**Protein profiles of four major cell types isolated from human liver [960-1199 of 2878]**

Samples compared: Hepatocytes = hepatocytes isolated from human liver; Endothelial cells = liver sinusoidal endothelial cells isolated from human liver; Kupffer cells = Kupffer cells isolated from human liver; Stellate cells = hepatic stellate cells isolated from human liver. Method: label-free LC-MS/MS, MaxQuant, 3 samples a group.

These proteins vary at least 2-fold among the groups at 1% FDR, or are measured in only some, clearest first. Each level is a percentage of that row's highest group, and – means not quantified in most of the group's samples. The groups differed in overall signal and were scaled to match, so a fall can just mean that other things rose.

• COX7A2  Hepatocytes = 100, Endothelial cells = 11, Kupffer cells = 30, Stellate cells = 10
• VWA8  Hepatocytes = 100, Endothelial cells = 5, Kupffer cells = 10, Stellate cells = 6
• SLC2A3  Hepatocytes = –, Endothelial cells = 4, Kupffer cells = 100, Stellate cells = 32
• UBE2Q1  Hepatocytes = 7, Endothelial cells = 100, Kupffer cells = 4, Stellate cells = 44
• CFI  Hepatocytes = 100, Endothelial cells = –, Kupffer cells = 4, Stellate cells = –
• CTIF  Hepatocytes = 24, Endothelial cells = 14, Kupffer cells = 4, Stellate cells = 100
• ERP29  Hepatocytes = 100, Endothelial cells = 12, Kupffer cells = 58, Stellate cells = 20
• SDF2L1  Hepatocytes = 100, Endothelial cells = 6, Kupffer cells = 59, Stellate cells = 7
• ABHD15  Hepatocytes = 100, Endothelial cells = –, Kupffer cells = 5, Stellate cells = –
• RAB11FIP5  Hepatocytes = –, Endothelial cells = 40, Kupffer cells = 4, Stellate cells = 100
• HGFAC  Hepatocytes = 9, Endothelial cells = 5, Kupffer cells = 13, Stellate cells = 100
• HSPD1  Hepatocytes = 100, Endothelial cells = 14, Kupffer cells = 27, Stellate cells = 14
• RAB31  Hepatocytes = 7, Endothelial cells = 24, Kupffer cells = 100, Stellate cells = 24
• RDH5  Hepatocytes = 100, Endothelial cells = –, Kupffer cells = 4, Stellate cells = –
• MFSD1  Hepatocytes = 6, Endothelial cells = 24, Kupffer cells = 50, Stellate cells = 100
• RAC2  Hepatocytes = 8, Endothelial cells = 23, Kupffer cells = 100, Stellate cells = 15
• GSTM3  Hepatocytes = 4, Endothelial cells = 27, Kupffer cells = 3, Stellate cells = 100
• AFDN  Hepatocytes = 100, Endothelial cells = 32, Kupffer cells = 10, Stellate cells = 4
• CYP4V2  Hepatocytes = 100, Endothelial cells = –, Kupffer cells = 6, Stellate cells = –
• MTTP  Hepatocytes = 100, Endothelial cells = –, Kupffer cells = 9, Stellate cells = –
• APMAP  Hepatocytes = 100, Endothelial cells = 14, Kupffer cells = 36, Stellate cells = 23
• HDAC6  Hepatocytes = 100, Endothelial cells = 17, Kupffer cells = 11, Stellate cells = 6
• PRODH2  Hepatocytes = 100, Endothelial cells = –, Kupffer cells = 7, Stellate cells = –
• TFRC  Hepatocytes = 5, Endothelial cells = 7, Kupffer cells = 6, Stellate cells = 100
• FHOD1  Hepatocytes = –, Endothelial cells = 100, Kupffer cells = 6, Stellate cells = 22
• SERPINC1  Hepatocytes = 100, Endothelial cells = –, Kupffer cells = 4, Stellate cells = –
• TPMT  Hepatocytes = 100, Endothelial cells = 4, Kupffer cells = 20, Stellate cells = –
• FAM185A  Hepatocytes = 100, Endothelial cells = –, Kupffer cells = 12, Stellate cells = 4
• BRI3BP  Hepatocytes = 30, Endothelial cells = 6, Kupffer cells = 100, Stellate cells = 11
• DNAJA3  Hepatocytes = 100, Endothelial cells = 7, Kupffer cells = 11, Stellate cells = 11
• ITSN2  Hepatocytes = 16, Endothelial cells = 23, Kupffer cells = 100, Stellate cells = 3
• TLN1  Hepatocytes = 11, Endothelial cells = 59, Kupffer cells = 96, Stellate cells = 100
• VASP  Hepatocytes = 8, Endothelial cells = 84, Kupffer cells = 100, Stellate cells = 96
• BST1  Hepatocytes = –, Endothelial cells = 5, Kupffer cells = 43, Stellate cells = 100
• IPO11  Hepatocytes = 6, Endothelial cells = 100, Kupffer cells = 9, Stellate cells = 47
• MBOAT7  Hepatocytes = 10, Endothelial cells = 69, Kupffer cells = 100, Stellate cells = 78
• DOCK10  Hepatocytes = –, Endothelial cells = 5, Kupffer cells = 100, Stellate cells = 10
• MT-ATP6  Hepatocytes = 100, Endothelial cells = 7, Kupffer cells = 22, Stellate cells = 26
• SLC25A1  Hepatocytes = 100, Endothelial cells = 12, Kupffer cells = 16, Stellate cells = 24
• UQCRC2  Hepatocytes = 100, Endothelial cells = 12, Kupffer cells = 38, Stellate cells = 10
• SNX2  Hepatocytes = 8, Endothelial cells = 16, Kupffer cells = 100, Stellate cells = 25
• NRF1  Hepatocytes = 8, Endothelial cells = 11, Kupffer cells = 100, Stellate cells = 5
• ALG12  Hepatocytes = 100, Endothelial cells = 6, Kupffer cells = 13, Stellate cells = 25
• MOSPD2  Hepatocytes = 5, Endothelial cells = 14, Kupffer cells = 100, Stellate cells = 33
• DNAJC11  Hepatocytes = 100, Endothelial cells = 7, Kupffer cells = 12, Stellate cells = 16
• GSK3B  Hepatocytes = 6, Endothelial cells = 100, Kupffer cells = 30, Stellate cells = 96
• TSG101  Hepatocytes = 9, Endothelial cells = 88, Kupffer cells = 56, Stellate cells = 100
• CPT1A  Hepatocytes = 100, Endothelial cells = 9, Kupffer cells = 27, Stellate cells = 18
• NCAPD2  Hepatocytes = –, Endothelial cells = 100, Kupffer cells = 5, Stellate cells = 13
• SMC3  Hepatocytes = 19, Endothelial cells = 26, Kupffer cells = 100, Stellate cells = 10
• RCN2  Hepatocytes = 6, Endothelial cells = 29, Kupffer cells = 7, Stellate cells = 100
• ATP5F1B  Hepatocytes = 100, Endothelial cells = 13, Kupffer cells = 30, Stellate cells = 22
• NIT1  Hepatocytes = 100, Endothelial cells = 9, Kupffer cells = 16, Stellate cells = 11
• CAPN5  Hepatocytes = 100, Endothelial cells = 7, Kupffer cells = 5, Stellate cells = 29
• RDH11  Hepatocytes = 100, Endothelial cells = 10, Kupffer cells = 23, Stellate cells = 16
• MYCBP2  Hepatocytes = 6, Endothelial cells = 22, Kupffer cells = 100, Stellate cells = 23
• ATP5MG  Hepatocytes = 100, Endothelial cells = 11, Kupffer cells = 51, Stellate cells = 24
• SHMT2  Hepatocytes = 100, Endothelial cells = 12, Kupffer cells = 18, Stellate cells = 17
• ANXA2/ANXA2P2  Hepatocytes = 9, Endothelial cells = 81, Kupffer cells = 49, Stellate cells = 100
• PIP4K2B  Hepatocytes = 6, Endothelial cells = 31, Kupffer cells = 100, Stellate cells = 51
• TF  Hepatocytes = 100, Endothelial cells = –, Kupffer cells = 6, Stellate cells = –
• RRBP1  Hepatocytes = 100, Endothelial cells = 19, Kupffer cells = 13, Stellate cells = 36
• DIMT1  Hepatocytes = 4, Endothelial cells = 100, Kupffer cells = 41, Stellate cells = 24
• STK10  Hepatocytes = –, Endothelial cells = 31, Kupffer cells = 100, Stellate cells = 12
• LACTB  Hepatocytes = 100, Endothelial cells = 10, Kupffer cells = 83, Stellate cells = 26
• RMND1  Hepatocytes = 100, Endothelial cells = 3, Kupffer cells = 26, Stellate cells = 5
• SERPIND1  Hepatocytes = 100, Endothelial cells = –, Kupffer cells = 5, Stellate cells = –
• MAPK1  Hepatocytes = 8, Endothelial cells = 100, Kupffer cells = 83, Stellate cells = 75
• COX7C  Hepatocytes = 100, Endothelial cells = 15, Kupffer cells = 85, Stellate cells = 12
• DYNC1LI1  Hepatocytes = 9, Endothelial cells = 100, Kupffer cells = 87, Stellate cells = 71
• TIMM8A  Hepatocytes = 100, Endothelial cells = 5, Kupffer cells = 74, Stellate cells = 20
• PALM2AKAP2  Hepatocytes = 61, Endothelial cells = 62, Kupffer cells = 7, Stellate cells = 100
• SMC1A  Hepatocytes = 15, Endothelial cells = 20, Kupffer cells = 100, Stellate cells = 9
• CYB5R1  Hepatocytes = 100, Endothelial cells = 8, Kupffer cells = 36, Stellate cells = 38
• GMPS  Hepatocytes = 5, Endothelial cells = 100, Kupffer cells = 21, Stellate cells = 64
• MARVELD1  Hepatocytes = –, Endothelial cells = 36, Kupffer cells = 6, Stellate cells = 100
• PLIN3  Hepatocytes = 7, Endothelial cells = 42, Kupffer cells = 75, Stellate cells = 100
• KIFBP  Hepatocytes = 5, Endothelial cells = 100, Kupffer cells = –, Stellate cells = 33
• ALG14  Hepatocytes = 100, Endothelial cells = 5, Kupffer cells = 10, Stellate cells = 13
• ITGA6  Hepatocytes = –, Endothelial cells = 100, Kupffer cells = 8, Stellate cells = 5
• DMD  Hepatocytes = 100, Endothelial cells = –, Kupffer cells = 5, Stellate cells = 24
• SLC25A35  Hepatocytes = –, Endothelial cells = 7, Kupffer cells = 100, Stellate cells = 5
• CORO1C  Hepatocytes = 12, Endothelial cells = 40, Kupffer cells = 28, Stellate cells = 100
• HPS6  Hepatocytes = 5, Endothelial cells = 87, Kupffer cells = 100, Stellate cells = 47
• DNAJB4  Hepatocytes = 7, Endothelial cells = 100, Kupffer cells = –, Stellate cells = 41
• SMC4  Hepatocytes = 2, Endothelial cells = 100, Kupffer cells = 15, Stellate cells = 11
• ADK  Hepatocytes = 100, Endothelial cells = 15, Kupffer cells = 16, Stellate cells = 4
• FERMT2  Hepatocytes = 16, Endothelial cells = 59, Kupffer cells = 6, Stellate cells = 100
• GC  Hepatocytes = 100, Endothelial cells = –, Kupffer cells = 6, Stellate cells = –
• ATP6V1D  Hepatocytes = 7, Endothelial cells = 27, Kupffer cells = 56, Stellate cells = 100
• TBC1D2B  Hepatocytes = 4, Endothelial cells = 35, Kupffer cells = 48, Stellate cells = 100
• TAX1BP3  Hepatocytes = –, Endothelial cells = 57, Kupffer cells = 6, Stellate cells = 100
• DAO  Hepatocytes = 100, Endothelial cells = –, Kupffer cells = 5, Stellate cells = –
• ATP5F1A  Hepatocytes = 100, Endothelial cells = 12, Kupffer cells = 33, Stellate cells = 19
• FCHO2  Hepatocytes = 3, Endothelial cells = 19, Kupffer cells = 100, Stellate cells = 21
• ARHGEF15  Hepatocytes = –, Endothelial cells = 100, Kupffer cells = 3, Stellate cells = –
• IBA57  Hepatocytes = 100, Endothelial cells = 10, Kupffer cells = 12, Stellate cells = 9
• DTX3L  Hepatocytes = 100, Endothelial cells = 10, Kupffer cells = 61, Stellate cells = 9
• VPS16  Hepatocytes = 6, Endothelial cells = 50, Kupffer cells = 100, Stellate cells = 68
• PML  Hepatocytes = 11, Endothelial cells = 73, Kupffer cells = 90, Stellate cells = 100
• SHPK  Hepatocytes = 100, Endothelial cells = 21, Kupffer cells = 10, Stellate cells = 6
• FAM8A1  Hepatocytes = 100, Endothelial cells = 10, Kupffer cells = 9, Stellate cells = 30
• MT-ND4L  Hepatocytes = 100, Endothelial cells = 18, Kupffer cells = 6, Stellate cells = 11
• IPO9  Hepatocytes = 20, Endothelial cells = 100, Kupffer cells = 7, Stellate cells = 27
• DPYD  Hepatocytes = 50, Endothelial cells = 8, Kupffer cells = 100, Stellate cells = –
• LMCD1  Hepatocytes = –, Endothelial cells = 5, Kupffer cells = –, Stellate cells = 100
• TMTC3  Hepatocytes = 62, Endothelial cells = 80, Kupffer cells = 6, Stellate cells = 100
• TLN2  Hepatocytes = 19, Endothelial cells = 5, Kupffer cells = –, Stellate cells = 100
• P2RX4  Hepatocytes = 4, Endothelial cells = 30, Kupffer cells = 100, Stellate cells = 28
• SLC46A3  Hepatocytes = 100, Endothelial cells = 6, Kupffer cells = 59, Stellate cells = 8
• SGPP1  Hepatocytes = 90, Endothelial cells = 9, Kupffer cells = 100, Stellate cells = 44
• PREB  Hepatocytes = 100, Endothelial cells = 12, Kupffer cells = 43, Stellate cells = 48
• XPO5  Hepatocytes = 4, Endothelial cells = 100, Kupffer cells = 9, Stellate cells = 54
• ANXA3  Hepatocytes = –, Endothelial cells = 10, Kupffer cells = 100, Stellate cells = 5
• SYTL4  Hepatocytes = 100, Endothelial cells = 20, Kupffer cells = –, Stellate cells = 3
• PLG  Hepatocytes = 100, Endothelial cells = –, Kupffer cells = 4, Stellate cells = –
• SCYL3  Hepatocytes = 100, Endothelial cells = 5, Kupffer cells = 6, Stellate cells = –
• FASN  Hepatocytes = 78, Endothelial cells = 100, Kupffer cells = 9, Stellate cells = 34
• AQP11  Hepatocytes = 100, Endothelial cells = –, Kupffer cells = 4, Stellate cells = –
• PVR  Hepatocytes = 43, Endothelial cells = 51, Kupffer cells = 3, Stellate cells = 100
• POLDIP2  Hepatocytes = 100, Endothelial cells = 13, Kupffer cells = 10, Stellate cells = 17
• TMEM141  Hepatocytes = 100, Endothelial cells = 3, Kupffer cells = –, Stellate cells = –
• SLC25A19  Hepatocytes = 13, Endothelial cells = 6, Kupffer cells = 100, Stellate cells = 6
• RP2  Hepatocytes = 7, Endothelial cells = 17, Kupffer cells = 100, Stellate cells = 22
• TMEM161A  Hepatocytes = 100, Endothelial cells = 42, Kupffer cells = 5, Stellate cells = 54
• KDELR3  Hepatocytes = 6, Endothelial cells = 35, Kupffer cells = –, Stellate cells = 100
• JAK1  Hepatocytes = 7, Endothelial cells = 100, Kupffer cells = 72, Stellate cells = 56
• SLC26A1  Hepatocytes = 100, Endothelial cells = –, Kupffer cells = 4, Stellate cells = –
• ATP13A2  Hepatocytes = –, Endothelial cells = 3, Kupffer cells = 100, Stellate cells = 54
• PCNA  Hepatocytes = 5, Endothelial cells = 100, Kupffer cells = 30, Stellate cells = 41
• SLC37A2  Hepatocytes = –, Endothelial cells = 3, Kupffer cells = 100, Stellate cells = –
• MVK  Hepatocytes = 100, Endothelial cells = 31, Kupffer cells = 12, Stellate cells = 9
• NSDHL  Hepatocytes = 100, Endothelial cells = 30, Kupffer cells = 9, Stellate cells = 34
• FCGRT  Hepatocytes = 19, Endothelial cells = 7, Kupffer cells = 100, Stellate cells = 10
• NDUFA10  Hepatocytes = 100, Endothelial cells = 11, Kupffer cells = 41, Stellate cells = 17
• CFL2  Hepatocytes = 100, Endothelial cells = 40, Kupffer cells = 8, Stellate cells = 81
• ASAH1  Hepatocytes = 25, Endothelial cells = 7, Kupffer cells = 100, Stellate cells = 21
• STXBP1  Hepatocytes = –, Endothelial cells = 57, Kupffer cells = 5, Stellate cells = 100
• FDFT1  Hepatocytes = 100, Endothelial cells = 45, Kupffer cells = 4, Stellate cells = 18
• D2HGDH  Hepatocytes = 100, Endothelial cells = –, Kupffer cells = 6, Stellate cells = 10
• VAMP5  Hepatocytes = 7, Endothelial cells = 91, Kupffer cells = 100, Stellate cells = 45
• CCN1  Hepatocytes = –, Endothelial cells = 6, Kupffer cells = –, Stellate cells = 100
• EPDR1  Hepatocytes = –, Endothelial cells = 6, Kupffer cells = 8, Stellate cells = 100
• RHOT1  Hepatocytes = 100, Endothelial cells = 10, Kupffer cells = 57, Stellate cells = 29
• COASY  Hepatocytes = 100, Endothelial cells = 10, Kupffer cells = 23, Stellate cells = 9
• FMO4  Hepatocytes = 100, Endothelial cells = –, Kupffer cells = 6, Stellate cells = –
• HACD2  Hepatocytes = 100, Endothelial cells = 7, Kupffer cells = 25, Stellate cells = 30
• NLRX1  Hepatocytes = 100, Endothelial cells = 8, Kupffer cells = 32, Stellate cells = 19
• HSD17B12  Hepatocytes = 100, Endothelial cells = 14, Kupffer cells = 31, Stellate cells = 49
• DPYSL3  Hepatocytes = 9, Endothelial cells = 28, Kupffer cells = 8, Stellate cells = 100
• GARS1  Hepatocytes = 15, Endothelial cells = 50, Kupffer cells = 11, Stellate cells = 100
• G6PC1  Hepatocytes = 100, Endothelial cells = –, Kupffer cells = 4, Stellate cells = –
• RELCH  Hepatocytes = 20, Endothelial cells = 80, Kupffer cells = 8, Stellate cells = 100
• ARPC1B  Hepatocytes = 11, Endothelial cells = 47, Kupffer cells = 100, Stellate cells = 66
• SRC  Hepatocytes = –, Endothelial cells = 3, Kupffer cells = 100, Stellate cells = 59
• GBE1  Hepatocytes = 100, Endothelial cells = 28, Kupffer cells = 11, Stellate cells = 57
• GJB1  Hepatocytes = 100, Endothelial cells = –, Kupffer cells = 5, Stellate cells = –
• MAP4K5  Hepatocytes = –, Endothelial cells = 52, Kupffer cells = 5, Stellate cells = 100
• COX7A2L  Hepatocytes = 100, Endothelial cells = 17, Kupffer cells = 81, Stellate cells = 4
• ATP5PO  Hepatocytes = 100, Endothelial cells = 12, Kupffer cells = 45, Stellate cells = 22
• MYH10  Hepatocytes = 8, Endothelial cells = 9, Kupffer cells = 5, Stellate cells = 100
• NDUFA6  Hepatocytes = 100, Endothelial cells = 13, Kupffer cells = 26, Stellate cells = 10
• BNIP3L  Hepatocytes = 20, Endothelial cells = 20, Kupffer cells = 4, Stellate cells = 100
• DNAAF10  Hepatocytes = 8, Endothelial cells = 66, Kupffer cells = 100, Stellate cells = 79
• NDUFC2/NDUFC2-KCTD14  Hepatocytes = 100, Endothelial cells = 12, Kupffer cells = 37, Stellate cells = 16
• ACSF3  Hepatocytes = 100, Endothelial cells = 11, Kupffer cells = 37, Stellate cells = 10
• PPP6R1  Hepatocytes = 5, Endothelial cells = 26, Kupffer cells = 100, Stellate cells = 40
• HMGB3  Hepatocytes = 60, Endothelial cells = 83, Kupffer cells = 100, Stellate cells = 7
• TAF6  Hepatocytes = 6, Endothelial cells = 15, Kupffer cells = 100, Stellate cells = 6
• SP110  Hepatocytes = 11, Endothelial cells = 14, Kupffer cells = 100, Stellate cells = 5
• INO80  Hepatocytes = 17, Endothelial cells = 16, Kupffer cells = 100, Stellate cells = 7
• RPAP1  Hepatocytes = 19, Endothelial cells = 100, Kupffer cells = 5, Stellate cells = 12
• MTHFD1L  Hepatocytes = –, Endothelial cells = 54, Kupffer cells = 6, Stellate cells = 100
• CAMK1  Hepatocytes = 100, Endothelial cells = 3, Kupffer cells = 35, Stellate cells = 5
• CYFIP2  Hepatocytes = –, Endothelial cells = 4, Kupffer cells = 100, Stellate cells = –
• LONP1  Hepatocytes = 100, Endothelial cells = 12, Kupffer cells = 19, Stellate cells = 28
• TMEM120A  Hepatocytes = 100, Endothelial cells = 6, Kupffer cells = 24, Stellate cells = 8
• CYP2S1  Hepatocytes = –, Endothelial cells = 9, Kupffer cells = 100, Stellate cells = 6
• NUMA1  Hepatocytes = 15, Endothelial cells = 28, Kupffer cells = 100, Stellate cells = 12
• AFG3L2  Hepatocytes = 100, Endothelial cells = 11, Kupffer cells = 40, Stellate cells = 20
• ORC6  Hepatocytes = –, Endothelial cells = 3, Kupffer cells = 100, Stellate cells = –
• HNMT  Hepatocytes = 100, Endothelial cells = –, Kupffer cells = 9, Stellate cells = –
• MCM5  Hepatocytes = –, Endothelial cells = 100, Kupffer cells = 13, Stellate cells = 4
• UBXN1  Hepatocytes = 9, Endothelial cells = 100, Kupffer cells = 38, Stellate cells = 33
• LAMB2  Hepatocytes = 11, Endothelial cells = 60, Kupffer cells = 5, Stellate cells = 100
• SLC22A1  Hepatocytes = 100, Endothelial cells = –, Kupffer cells = 6, Stellate cells = –
• SRM  Hepatocytes = 9, Endothelial cells = 96, Kupffer cells = 14, Stellate cells = 100
• ADI1  Hepatocytes = 100, Endothelial cells = 29, Kupffer cells = 5, Stellate cells = 12
• PKD2  Hepatocytes = –, Endothelial cells = 7, Kupffer cells = –, Stellate cells = 100
• CSE1L  Hepatocytes = 19, Endothelial cells = 20, Kupffer cells = 100, Stellate cells = 9
• CPM  Hepatocytes = –, Endothelial cells = –, Kupffer cells = 100, Stellate cells = 4
• CLU  Hepatocytes = 100, Endothelial cells = 3, Kupffer cells = 30, Stellate cells = 5
• RPL38  Hepatocytes = 100, Endothelial cells = 46, Kupffer cells = 13, Stellate cells = 57
• SLK  Hepatocytes = 10, Endothelial cells = 100, Kupffer cells = 43, Stellate cells = 59
• SIN3A  Hepatocytes = 11, Endothelial cells = 25, Kupffer cells = 100, Stellate cells = 8
• SNCG  Hepatocytes = –, Endothelial cells = 100, Kupffer cells = –, Stellate cells = 4
• ADH5  Hepatocytes = 100, Endothelial cells = 16, Kupffer cells = 9, Stellate cells = 27
• BCO2  Hepatocytes = 100, Endothelial cells = –, Kupffer cells = 7, Stellate cells = –
• SLC1A5  Hepatocytes = –, Endothelial cells = 35, Kupffer cells = 9, Stellate cells = 100
• SFXN4  Hepatocytes = 100, Endothelial cells = 9, Kupffer cells = 20, Stellate cells = 16
• PAPSS2  Hepatocytes = 100, Endothelial cells = 94, Kupffer cells = 13, Stellate cells = 95
• HEG1  Hepatocytes = –, Endothelial cells = –, Kupffer cells = 6, Stellate cells = 100
• NDUFB10  Hepatocytes = 100, Endothelial cells = 13, Kupffer cells = 77, Stellate cells = 23
• GFPT1  Hepatocytes = 36, Endothelial cells = 38, Kupffer cells = 12, Stellate cells = 100
• AGMO  Hepatocytes = 100, Endothelial cells = –, Kupffer cells = 6, Stellate cells = –
• ELMOD2  Hepatocytes = 100, Endothelial cells = 7, Kupffer cells = 70, Stellate cells = 53
• NARS1  Hepatocytes = 12, Endothelial cells = 57, Kupffer cells = 22, Stellate cells = 100
• XPOT  Hepatocytes = 9, Endothelial cells = 90, Kupffer cells = 13, Stellate cells = 100
• NDUFS1  Hepatocytes = 100, Endothelial cells = 13, Kupffer cells = 62, Stellate cells = 15
• EPS8  Hepatocytes = 10, Endothelial cells = 100, Kupffer cells = 9, Stellate cells = 72
• FSTL1  Hepatocytes = –, Endothelial cells = 8, Kupffer cells = –, Stellate cells = 100
• LOXL4  Hepatocytes = –, Endothelial cells = 6, Kupffer cells = –, Stellate cells = 100
• PREX1  Hepatocytes = –, Endothelial cells = 8, Kupffer cells = 100, Stellate cells = –
• RAB24  Hepatocytes = 23, Endothelial cells = 5, Kupffer cells = 100, Stellate cells = 16
• ATP2B4  Hepatocytes = 10, Endothelial cells = 28, Kupffer cells = 27, Stellate cells = 100
• NDUFC1  Hepatocytes = 100, Endothelial cells = 17, Kupffer cells = 52, Stellate cells = 6
• PRKAG1  Hepatocytes = 100, Endothelial cells = 11, Kupffer cells = 26, Stellate cells = 15
• EXOC4  Hepatocytes = 8, Endothelial cells = 71, Kupffer cells = 59, Stellate cells = 100
• TIMP1  Hepatocytes = –, Endothelial cells = 76, Kupffer cells = 7, Stellate cells = 100
• RCSD1  Hepatocytes = –, Endothelial cells = 8, Kupffer cells = 100, Stellate cells = –
• FAF2  Hepatocytes = 100, Endothelial cells = 40, Kupffer cells = 12, Stellate cells = 77
• RPA1  Hepatocytes = 23, Endothelial cells = 47, Kupffer cells = 100, Stellate cells = 8
• GHDC  Hepatocytes = 100, Endothelial cells = 9, Kupffer cells = 37, Stellate cells = 35
• MACROD1  Hepatocytes = 100, Endothelial cells = 16, Kupffer cells = 8, Stellate cells = 9
• TNPO1  Hepatocytes = 12, Endothelial cells = 100, Kupffer cells = 26, Stellate cells = 72
• TAP2  Hepatocytes = 7, Endothelial cells = 28, Kupffer cells = 100, Stellate cells = 36
• VAT1  Hepatocytes = 11, Endothelial cells = 47, Kupffer cells = 37, Stellate cells = 100
• NPC1  Hepatocytes = 7, Endothelial cells = 35, Kupffer cells = 14, Stellate cells = 100
• CD248  Hepatocytes = –, Endothelial cells = 6, Kupffer cells = –, Stellate cells = 100
• KPNA2  Hepatocytes = –, Endothelial cells = 100, Kupffer cells = 7, Stellate cells = 46
• INF2  Hepatocytes = 48, Endothelial cells = 70, Kupffer cells = 9, Stellate cells = 100
• GABPA  Hepatocytes = –, Endothelial cells = 21, Kupffer cells = 100, Stellate cells = 6
• MECP2  Hepatocytes = 14, Endothelial cells = 6, Kupffer cells = 100, Stellate cells = 9
• TINAGL1  Hepatocytes = –, Endothelial cells = 100, Kupffer cells = –, Stellate cells = 5
• TPD52L2  Hepatocytes = 14, Endothelial cells = 92, Kupffer cells = 62, Stellate cells = 100
• PSMB6  Hepatocytes = 86, Endothelial cells = 72, Kupffer cells = 6, Stellate cells = 100
• EI24  Hepatocytes = 100, Endothelial cells = 21, Kupffer cells = 7, Stellate cells = 22
• LIME1  Hepatocytes = 100, Endothelial cells = –, Kupffer cells = 5, Stellate cells = –
• RTN1  Hepatocytes = 83, Endothelial cells = 4, Kupffer cells = 100, Stellate cells = 83
• CEACAM6  Hepatocytes = 13, Endothelial cells = 7, Kupffer cells = 100, Stellate cells = –